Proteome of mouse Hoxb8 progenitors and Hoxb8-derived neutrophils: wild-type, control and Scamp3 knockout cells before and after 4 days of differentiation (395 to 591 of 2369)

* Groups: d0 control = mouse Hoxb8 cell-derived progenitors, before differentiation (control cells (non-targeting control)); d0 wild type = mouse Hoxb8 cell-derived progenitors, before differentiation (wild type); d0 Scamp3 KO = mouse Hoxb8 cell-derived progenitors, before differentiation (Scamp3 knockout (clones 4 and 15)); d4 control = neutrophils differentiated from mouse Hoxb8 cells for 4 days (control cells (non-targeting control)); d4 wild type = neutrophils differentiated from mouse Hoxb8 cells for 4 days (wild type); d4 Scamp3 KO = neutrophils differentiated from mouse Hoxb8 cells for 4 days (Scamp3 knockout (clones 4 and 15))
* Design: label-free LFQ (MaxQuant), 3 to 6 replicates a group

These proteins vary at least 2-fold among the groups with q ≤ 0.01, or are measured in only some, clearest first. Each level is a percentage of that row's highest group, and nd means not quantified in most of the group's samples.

| gene name | description | d0 control | d0 wild type | d0 Scamp3 KO | d4 control | d4 wild type | d4 Scamp3 KO |
| --- | --- | --- | --- | --- | --- | --- | --- |
| Adap1 | ArfGAP with dual PH domains 1 | 13 | 15 | 16 | 53 | 66 | 100 |
| Rab21 | Ras-related protein Rab-21 | 31 | 34 | 27 | 92 | 100 | 96 |
| Uba7 | Ubiquitin-like modifier-activating enzyme 7 | 9 | 12 | 12 | 41 | 100 | 51 |
| Gsr | Glutathione reductase, mitochondrial | 24 | 19 | 22 | 100 | 99 | 88 |
| Ilk | Scaffold protein ILK | 25 | 28 | 30 | 100 | 94 | 91 |
| Clic4 | Chloride intracellular channel protein 4 | 68 | 100 | 74 | 10 | 28 | 20 |
| Themis2 | Protein THEMIS2 | 18 | 14 | 14 | 61 | 59 | 100 |
| Tmx3 | Protein disulfide-isomerase TMX3 | 28 | 29 | 26 | 100 | 91 | 100 |
| Atp11b | Phospholipid-transporting ATPase IF | 25 | 18 | 25 | 87 | 65 | 100 |
| Cpne2 | Copine-2 | 22 | 27 | 31 | 87 | 70 | 100 |
| Icam2 | Intercellular adhesion molecule 2 | 94 | 100 | 88 | 18 | 23 | 38 |
| Acot9/Acot10 | Acyl-coenzyme A thioesterase 9, mitochondrial | 26 | 20 | 27 | 83 | 69 | 100 |
| Degs1 | Sphingolipid delta(4)-desaturase DES1 | 18 | 13 | 13 | 100 | 47 | 62 |
| Flnb | Filamin-B | 91 | 100 | 82 | 22 | 29 | 21 |
| Polr2l | DNA-directed RNA polymerases I, II, and III subunit RPABC5 | 91 | 84 | 100 | nd | 22 | 17 |
| Rac2 | Ras-related C3 botulinum toxin substrate 2 | 23 | 26 | 24 | 100 | 94 | 78 |
| Ccdc88b | Coiled-coil domain-containing protein 88B | 21 | 25 | 24 | 91 | 100 | 85 |
| Cdkn1b | Cyclin-dependent kinase inhibitor 1B | 6 | nd | nd | 89 | 100 | 47 |
| Larp4 | La-related protein 4 | 91 | 100 | 70 | 12 | 9 | 13 |
| Gigyf2 | GRB10-interacting GYF protein 2 | 100 | 54 | 55 | 17 | 11 | 13 |
| Rps29 | Small ribosomal subunit protein uS14 | 100 | 79 | 62 | 7 | 16 | 9 |
| Gart | Trifunctional purine biosynthetic protein adenosine-3 | 100 | 100 | 98 | 34 | 38 | 28 |
| Rack1 | Small ribosomal subunit protein RACK1 | 83 | 94 | 100 | 36 | 36 | 27 |
| Stat6 | Signal transducer and transcription activator 6 | 26 | 26 | 26 | 100 | 79 | 99 |
| Ptgs1 | Prostaglandin G/H synthase 1 | 30 | 21 | 29 | 100 | 72 | 98 |
| Myo1g | Unconventional myosin-Ig | 29 | 27 | 28 | 88 | 73 | 100 |
| Elac2 | Zinc phosphodiesterase ELAC protein 2 | 100 | 89 | 94 | 18 | 15 | 18 |
| Tmx4 | Thioredoxin-related transmembrane protein 4 | 19 | 18 | 20 | 76 | 63 | 100 |
| Gne | Bifunctional UDP-N-acetylglucosamine 2-epimerase/N-acetylmannosamine kinase | 100 | 61 | 83 | 33 | 12 | 15 |
| Rpl10a | Ribosomal protein | 93 | 94 | 100 | 33 | 39 | 28 |
| Pkn1 | Serine/threonine-protein kinase N1 | 27 | 30 | 32 | 100 | 99 | 95 |
| Gpi | Glucose-6-phosphate isomerase | 21 | 23 | 22 | 85 | 100 | 69 |
| Npc1 | NPC intracellular cholesterol transporter 1 | nd | 13 | 14 | 49 | 62 | 100 |
| Rab31 | Ras-related protein Rab-31 | 42 | 26 | 24 | 100 | 73 | 73 |
| Arhgap25 | Rho GTPase-activating protein 25 | 22 | 24 | 19 | 88 | 100 | 74 |
| Rpl5 | Large ribosomal subunit protein uL18 | 100 | 91 | 92 | 28 | 34 | 23 |
| Apmap | Adipocyte plasma membrane-associated protein | 23 | 25 | 26 | 85 | 71 | 100 |
| Arhgap1 | Rho GTPase-activating protein 1 | 24 | 29 | 29 | 84 | 100 | 88 |
| Cox6b1 | Cytochrome c oxidase subunit 6B1 | 100 | 64 | 95 | 26 | 20 | 13 |
| Traf7 | E3 ubiquitin-protein ligase TRAF7 | 16 | 12 | 14 | 100 | 44 | 59 |
| Ctbs | Di-N-acetylchitobiase | 14 | 17 | 23 | 95 | 100 | 47 |
| Lyst | Lysosomal-trafficking regulator | 22 | 11 | 9 | 59 | 91 | 100 |
| Tor1aip1 | Torsin-1A-interacting protein 1 | 43 | 30 | 28 | 100 | 70 | 88 |
| Nhsl2 | NHS-like protein 2 | 27 | 26 | 16 | 90 | 88 | 100 |
| Tmem43 | Transmembrane protein 43 | 25 | 28 | 29 | 73 | 57 | 100 |
| Rab5b | Ras-related protein Rab-5B | 11 | 10 | 15 | 100 | 77 | 70 |
| Dgkg | Diacylglycerol kinase gamma | 18 | 22 | 21 | 60 | 67 | 100 |
| Atp6v1g1 | V-type proton ATPase subunit G 1 | 21 | 25 | 19 | 75 | 100 | 61 |
| Slc16a3 | Monocarboxylate transporter 4 | 15 | 12 | 9 | 89 | 90 | 100 |
| Atp6v1h | V-type proton ATPase subunit H | 27 | 32 | 31 | 98 | 100 | 99 |
| Fubp1 | Far upstream element-binding protein 1 | 77 | 100 | 95 | 23 | 36 | 25 |
| Nbeal2 | Neurobeachin-like protein 2 | 26 | 31 | 25 | 90 | 100 | 95 |
| Sh3glb1 | Endophilin-B1 | 26 | 29 | 28 | 100 | 91 | 100 |
| Cux1 | Homeobox protein cut-like 1 | 100 | 92 | 89 | 14 | 15 | 21 |
| Daglb | Diacylglycerol lipase-beta | 16 | 15 | 16 | 64 | 71 | 100 |
| Ppp2r5a | Serine/threonine-protein phosphatase 2A 56 kDa regulatory subunit alpha isoform | 32 | 25 | 21 | 100 | 73 | 60 |
| Flna | Filamin-A | 21 | 25 | 24 | 85 | 100 | 76 |
| Arl11 | ADP-ribosylation factor-like protein 11 | 18 | 27 | 15 | 84 | 100 | 94 |
| Nat10 | RNA cytidine acetyltransferase | 99 | 96 | 100 | 24 | 13 | 41 |
| Hexim1 | Protein HEXIM1 | 90 | 100 | 85 | 21 | 29 | 19 |
| Paics | Bifunctional phosphoribosylaminoimidazole carboxylase/phosphoribosylaminoimidazole succinocarboxamide synthetase | 59 | 100 | 63 | 29 | 36 | 21 |
| Rps6ka1 | Ribosomal protein S6 kinase alpha-1 | 29 | 32 | 28 | 100 | 93 | 100 |
| Bmx | Cytoplasmic tyrosine-protein kinase BMX | nd | 13 | 12 | 41 | 83 | 100 |
| Rap1b | Ras-related protein Rap-1b | 27 | 30 | 30 | 100 | 82 | 82 |
| Brd2 | Bromodomain-containing protein 2 | 100 | 52 | 53 | 18 | 18 | 15 |
| Myo9b | Unconventional myosin-IXb | 25 | 29 | 28 | 91 | 86 | 100 |
| Arap1 | Arf-GAP with Rho-GAP domain, ANK repeat and PH domain-containing protein 1 | 19 | 28 | 15 | 84 | 73 | 100 |
| Gpd2 | Glycerol-3-phosphate dehydrogenase, mitochondrial | 21 | 19 | 26 | 77 | 65 | 100 |
| Niban2 | Protein Niban 2 | 60 | 100 | 76 | 13 | 11 | 13 |
| Soat1 | Sterol O-acyltransferase 1 | 26 | 20 | 24 | 99 | 82 | 100 |
| Zmpste24 | CAAX prenyl protease 1 homolog | 12 | 24 | 22 | 77 | 100 | 76 |
| Mphosph10 | U3 small nucleolar ribonucleoprotein protein MPP10 | 100 | 94 | 84 | 17 | nd | 15 |
| Atp6v0a1 | V-type proton ATPase 116 kDa subunit a 1 | 27 | 32 | 23 | 100 | 80 | 98 |
| Klc4 | Kinesin light chain 4 | 35 | 28 | 25 | 100 | 90 | 85 |
| Nvl | Nuclear valosin-containing protein-like | 100 | 59 | 71 | 37 | 14 | 32 |
| Arid3a | AT-rich interactive domain-containing protein 3A | 20 | 18 | 22 | 83 | 90 | 100 |
| Rasa3 | Ras GTPase-activating protein 3 | 24 | 23 | 27 | 88 | 67 | 100 |
| Mafg | Transcription factor MafG | 20 | 25 | 26 | 65 | 87 | 100 |
| Fhip1b | FHF complex subunit HOOK-interacting protein 1B | 14 | nd | 19 | 50 | 56 | 100 |
| Mrpl14 | Large ribosomal subunit protein uL14m | 81 | 100 | 81 | 23 | 19 | 28 |
| Cst7 | Cystatin-F | 100 | 97 | 64 | 15 | 10 | nd |
| Gpsm3 | G-protein-signaling modulator 3 | 9 | 11 | 8 | 100 | 45 | 42 |
| Gng5 | Guanine nucleotide-binding protein G(I)/G(S)/G(O) subunit gamma-5 | nd | nd | 6 | 100 | 79 | 58 |
| Utp20 | Small subunit processome component 20 homolog | 100 | 98 | 96 | 5 | nd | 12 |
| Clec12a | C-type lectin domain family 12 member A | 22 | 36 | 32 | 100 | 59 | 79 |
| Prim2 | DNA primase large subunit | 100 | 65 | 86 | 23 | 28 | 18 |
| Psap | Prosaposin | 27 | 30 | 21 | 98 | 93 | 100 |
| Dpp7 | Dipeptidyl peptidase 2 | 20 | 26 | 23 | 84 | 100 | 57 |
| Plekho2 | Pleckstrin homology domain-containing family O member 2 | 20 | 28 | 16 | 94 | 100 | 76 |
| Rpl8 | Large ribosomal subunit protein uL2 | 100 | 91 | 94 | 26 | 30 | 21 |
| Pnpla2 | Patatin-like phospholipase domain-containing protein 2 | 13 | 16 | 13 | 100 | 56 | 85 |
| Mpc2 | Mitochondrial pyruvate carrier 2 | 31 | 19 | 18 | 79 | 79 | 100 |
| St13 | Hsc70-interacting protein | 95 | 100 | 89 | 29 | 36 | 23 |
| Ngp | Neutrophilic granule protein | nd | nd | nd | 100 | 40 | 14 |
| Itch | E3 ubiquitin-protein ligase Itchy | 23 | 23 | 20 | 100 | 41 | 37 |
| Cyb5r1 | NADH-cytochrome b5 reductase 1 | 23 | 14 | 23 | 60 | 61 | 100 |
| Smarcc1 | SWI/SNF complex subunit SMARCC1 | 100 | 94 | 92 | 27 | 28 | 26 |
| Nucb2 | Nucleobindin-2 | 17 | 10 | 17 | 100 | 57 | 58 |
| Rpl7l1 | Large ribosomal subunit protein uL30-like 1 | 96 | 64 | 100 | 47 | 15 | 48 |
| Iqgap2 | Ras GTPase-activating-like protein IQGAP2 | 39 | 34 | 29 | 83 | 72 | 100 |
| Ptpn1 | Tyrosine-protein phosphatase non-receptor type 1 | 27 | 26 | 28 | 100 | 68 | 86 |
| Top2a | DNA topoisomerase 2-alpha | 86 | 90 | 100 | 33 | 28 | 30 |
| Dok3 | Docking protein 3 | 23 | 21 | 22 | 100 | 78 | 70 |
| Pus10 | tRNA pseudouridine synthase Pus10 | 86 | 94 | 100 | 24 | 47 | 23 |
| Ero1a | ERO1-like protein alpha | 24 | 32 | 34 | 71 | 100 | 83 |
| Npm1 | Nucleophosmin | 73 | 79 | 100 | 27 | 29 | 22 |
| Rpl12 | Large ribosomal subunit protein uL11 | 91 | 93 | 100 | 27 | 32 | 24 |
| Nap1l1 | Nucleosome assembly protein 1-like 1 | 93 | 86 | 100 | 32 | 35 | 28 |
| Actb | Actin, cytoplasmic 1 | 17 | 21 | 20 | 100 | 68 | 51 |
| Snu13 | NHP2-like protein 1 | 100 | 95 | 100 | 30 | 33 | 25 |
| Pdlim2 | PDZ and LIM domain protein 2 | 19 | 21 | 13 | 100 | 67 | 47 |
| Mcmbp | Mini-chromosome maintenance complex-binding protein | 97 | 76 | 100 | 17 | 33 | 20 |
| Unc93b1 | Protein unc-93 homolog B1 | 13 | 18 | 10 | 64 | 32 | 100 |
| Dnajc5 | DnaJ homolog subfamily C member 5 | 21 | 21 | 18 | 73 | 74 | 100 |
| Stub1 | E3 ubiquitin-protein ligase CHIP | 100 | 47 | 70 | 12 | 10 | 15 |
| Pak1 | Serine/threonine-protein kinase PAK 1 | 19 | 25 | 17 | 75 | 100 | 63 |
| Gns | N-acetylglucosamine-6-sulfatase | 19 | 31 | 24 | 79 | 100 | 49 |
| Usp25 | Ubiquitin carboxyl-terminal hydrolase 25 | 23 | 14 | 29 | 55 | 100 | 84 |
| Gyg1 | Glycogenin-1 | 36 | 21 | 34 | 100 | 95 | 66 |
| Apbb1ip | Amyloid beta A4 precursor protein-binding family B member 1-interacting protein | 25 | 22 | 26 | 100 | 76 | 71 |
| Rpl36 | Large ribosomal subunit protein eL36 | 100 | 90 | 91 | 30 | 34 | 25 |
| Rcc2 | Protein RCC2 | 87 | 100 | 93 | 26 | 33 | 27 |
| Gnai3 | Guanine nucleotide-binding protein G(i) subunit alpha-3 | 26 | 24 | 28 | 100 | 66 | 69 |
| Mboat7 | Membrane-bound acylglycerophosphatidylinositol O-acyltransferase MBOAT7 | 10 | 15 | 14 | 82 | 47 | 100 |
| Tollip | Toll-interacting protein | 30 | 31 | 30 | 98 | 100 | 93 |
| Hsph1 | Heat shock protein 105 kDa | 81 | 75 | 100 | 26 | 21 | 31 |
| Atp6v1d | V-type proton ATPase subunit D | 22 | 27 | 25 | 97 | 100 | 94 |
| Thumpd1 | THUMP domain-containing protein 1 | 89 | 99 | 100 | 17 | 48 | 30 |
| Znf326 | DBIRD complex subunit ZNF326 | 100 | 86 | 86 | 29 | 28 | 21 |
| Rps20 | Small ribosomal subunit protein uS10 | 94 | 100 | 87 | 22 | 32 | 26 |
| Timeless | Protein timeless homolog | 87 | 80 | 100 | 10 | nd | 24 |
| Ptma | Prothymosin alpha | 98 | 98 | 100 | 37 | 51 | 15 |
| Pole3 | DNA polymerase epsilon subunit 3 | 100 | 99 | 96 | 29 | 32 | 16 |
| Prmt1 | Protein arginine N-methyltransferase 1 | 84 | 97 | 100 | 25 | 28 | 21 |
| Utp11 | Probable U3 small nucleolar RNA-associated protein 11 | 100 | 82 | 86 | 17 | nd | 21 |
| Cdk1 | Cyclin-dependent kinase 1 | 80 | 100 | 93 | 17 | 21 | 28 |
| Prmt5 | Protein arginine N-methyltransferase 5 | 93 | 100 | 95 | 26 | 34 | 29 |
| Rab7a | Ras-related protein Rab-7a | 29 | 33 | 30 | 97 | 100 | 89 |
| Slc25a12 | Electrogenic aspartate/glutamate antiporter SLC25A12, mitochondrial | 30 | 39 | 27 | 82 | 80 | 100 |
| Grsf1 | G-rich sequence factor 1 | 77 | 100 | 74 | 13 | 23 | 19 |
| Wdr75 | WD repeat-containing protein 75 | 92 | 79 | 100 | 10 | nd | 13 |
| Fis1 | Mitochondrial fission 1 protein | 23 | 26 | 24 | 75 | 100 | 82 |
| Tuba4a | Tubulin alpha-4A chain | 47 | 36 | 30 | 100 | 63 | 66 |
| Acta1/Actc1/Acta2/… | Actin, alpha skeletal muscle | 24 | 26 | 22 | 100 | 81 | 62 |
| Pkm | Pyruvate kinase PKM | 25 | 29 | 25 | 86 | 100 | 78 |
| Stxbp2 | Syntaxin-binding protein 2 | 28 | 33 | 28 | 92 | 100 | 82 |
| Caprin1 | Caprin-1 | 80 | 77 | 100 | 31 | 26 | 24 |
| Srm | Spermidine synthase | 83 | 92 | 100 | 25 | 38 | 35 |
| Stx7 | Syntaxin-7 | 17 | 25 | 24 | 99 | 100 | 75 |
| Atp2a3 | Sarcoplasmic/endoplasmic reticulum calcium ATPase 3 | 28 | 36 | 25 | 75 | 76 | 100 |
| G3bp1 | Ras GTPase-activating protein-binding protein 1 | 93 | 100 | 98 | 33 | 39 | 28 |
| Ssrp1 | FACT complex subunit SSRP1 | 100 | 98 | 98 | 37 | 43 | 31 |
| Rps3a | Small ribosomal subunit protein eS1 | 95 | 100 | 100 | 34 | 32 | 33 |
| Aldh4a1 | Delta-1-pyrroline-5-carboxylate dehydrogenase, mitochondrial | 34 | 25 | 26 | 94 | 98 | 100 |
| Sfr1 | Swi5-dependent recombination DNA repair protein 1 homolog | 67 | 84 | 100 | 16 | 20 | 14 |
| Pin1 | Peptidyl-prolyl cis-trans isomerase NIMA-interacting 1 | 83 | 95 | 100 | 19 | 31 | 19 |
| Carm1 | Histone-arginine methyltransferase CARM1 | 100 | 98 | 87 | 19 | 25 | 22 |
| Nr3c1 | Glucocorticoid receptor | 13 | 26 | 27 | 68 | 45 | 100 |
| Cbl | E3 ubiquitin-protein ligase CBL | 29 | 26 | 28 | 88 | 100 | 71 |
| Ms4a3 | Membrane-spanning 4-domains subfamily A member 3 | 28 | 13 | 17 | 100 | 59 | 46 |
| Scp2 | Sterol carrier protein 2 | 29 | 32 | 31 | 73 | 100 | 94 |
| Sirt2 | NAD-dependent protein deacetylase sirtuin-2 | 14 | 16 | 14 | 67 | 100 | 61 |
| Wdr36 | WD repeat domain 36 | 93 | 92 | 100 | 11 | 16 | 21 |
| Mybbp1a | Myb-binding protein 1A | 89 | 89 | 100 | 37 | 17 | 37 |
| Hexa | Beta-hexosaminidase subunit alpha | 21 | 27 | 19 | 76 | 100 | 66 |
| Gpd1l | Glycerol-3-phosphate dehydrogenase 1-like protein | 26 | 38 | 30 | 77 | 100 | 83 |
| Bms1 | BMS1 homolog, ribosome assembly protein (Yeast) | 100 | 98 | 94 | 25 | nd | 13 |
| Surf4 | Surfeit locus protein 4 | 26 | 29 | 29 | 88 | 60 | 100 |
| Myh14 | Myosin-14 | nd | 7 | 8 | 100 | 44 | 80 |
| Brix1 | Ribosome biogenesis protein BRX1 homolog | 86 | 89 | 100 | 33 | 16 | 35 |
| Cyth1 | Cytohesin-1 | 22 | 35 | 28 | 68 | 78 | 100 |
| Arhgef1 | Rho guanine nucleotide exchange factor 1 | 32 | 34 | 35 | 100 | 88 | 92 |
| Slc25a20 | Mitochondrial carnitine/acylcarnitine carrier protein | 18 | 30 | 24 | 64 | 64 | 100 |
| Ppp3ca | Protein phosphatase 3 catalytic subunit alpha | 24 | 30 | 25 | 79 | 100 | 87 |
| Prcp | Lysosomal Pro-X carboxypeptidase | 100 | 96 | 88 | 39 | 36 | 18 |
| Capg | Macrophage-capping protein | 21 | 35 | 20 | 100 | 73 | 72 |
| Cstb | Cystatin-B | 18 | 31 | 19 | 65 | 100 | 98 |
| Hsp90ab1 | Heat shock protein HSP 90-beta | 100 | 81 | 89 | 40 | 40 | 28 |
| Asph | Aspartyl/asparaginyl beta-hydroxylase | 100 | 55 | 64 | 36 | 8 | 35 |
| Foxp1 | Forkhead box protein P1 | 92 | 91 | 100 | 21 | 15 | 35 |
| Coro1b | Coronin-1B | 24 | 31 | 25 | 93 | 100 | 73 |
| Chordc1 | Cysteine and histidine-rich domain-containing protein 1 | 97 | 96 | 100 | 47 | 40 | 26 |
| B4galnt1 | Beta-1,4 N-acetylgalactosaminyltransferase 1 | 25 | 26 | 28 | 100 | 58 | 93 |
| Rigi | Antiviral innate immune response receptor RIG-I | 12 | 16 | 18 | 65 | 100 | 60 |
| Rps13 | Small ribosomal subunit protein uS15 | 93 | 78 | 100 | 34 | 36 | 30 |
| Evi2b | Protein EVI2B | 20 | 19 | 17 | 100 | 71 | 89 |
| Lrrc8d | Volume-regulated anion channel subunit LRRC8D | 20 | 20 | 20 | 45 | 45 | 100 |
| Ptgr1 | Prostaglandin reductase 1 | 25 | 23 | 18 | 100 | 94 | 56 |
| Rps18 | Small ribosomal subunit protein uS13 | 94 | 96 | 100 | 34 | 39 | 32 |
| Rps14 | Small ribosomal subunit protein uS11 | 100 | 81 | 89 | 36 | 31 | 24 |
| Pop1 | Processing of precursor 1, ribonuclease P/MRP family, (S. cerevisiae) | 95 | 80 | 100 | 29 | 30 | 25 |
| Snap23 | Synaptosomal-associated protein 23 | 29 | 31 | 28 | 100 | 82 | 81 |
| Parvg | Gamma-parvin | 19 | 25 | 27 | 100 | 92 | 77 |
| Sipa1 | Signal-induced proliferation-associated protein 1 | 25 | 40 | 34 | 100 | 100 | 83 |
| Rps5 | Small ribosomal subunit protein uS7 | 90 | 91 | 100 | 35 | 27 | 21 |
| Selenbp1/Selenbp2 | Methanethiol oxidase | 23 | 21 | 41 | 74 | 53 | 100 |
| Cacybp | Calcyclin-binding protein | 100 | 77 | 80 | 37 | 43 | 28 |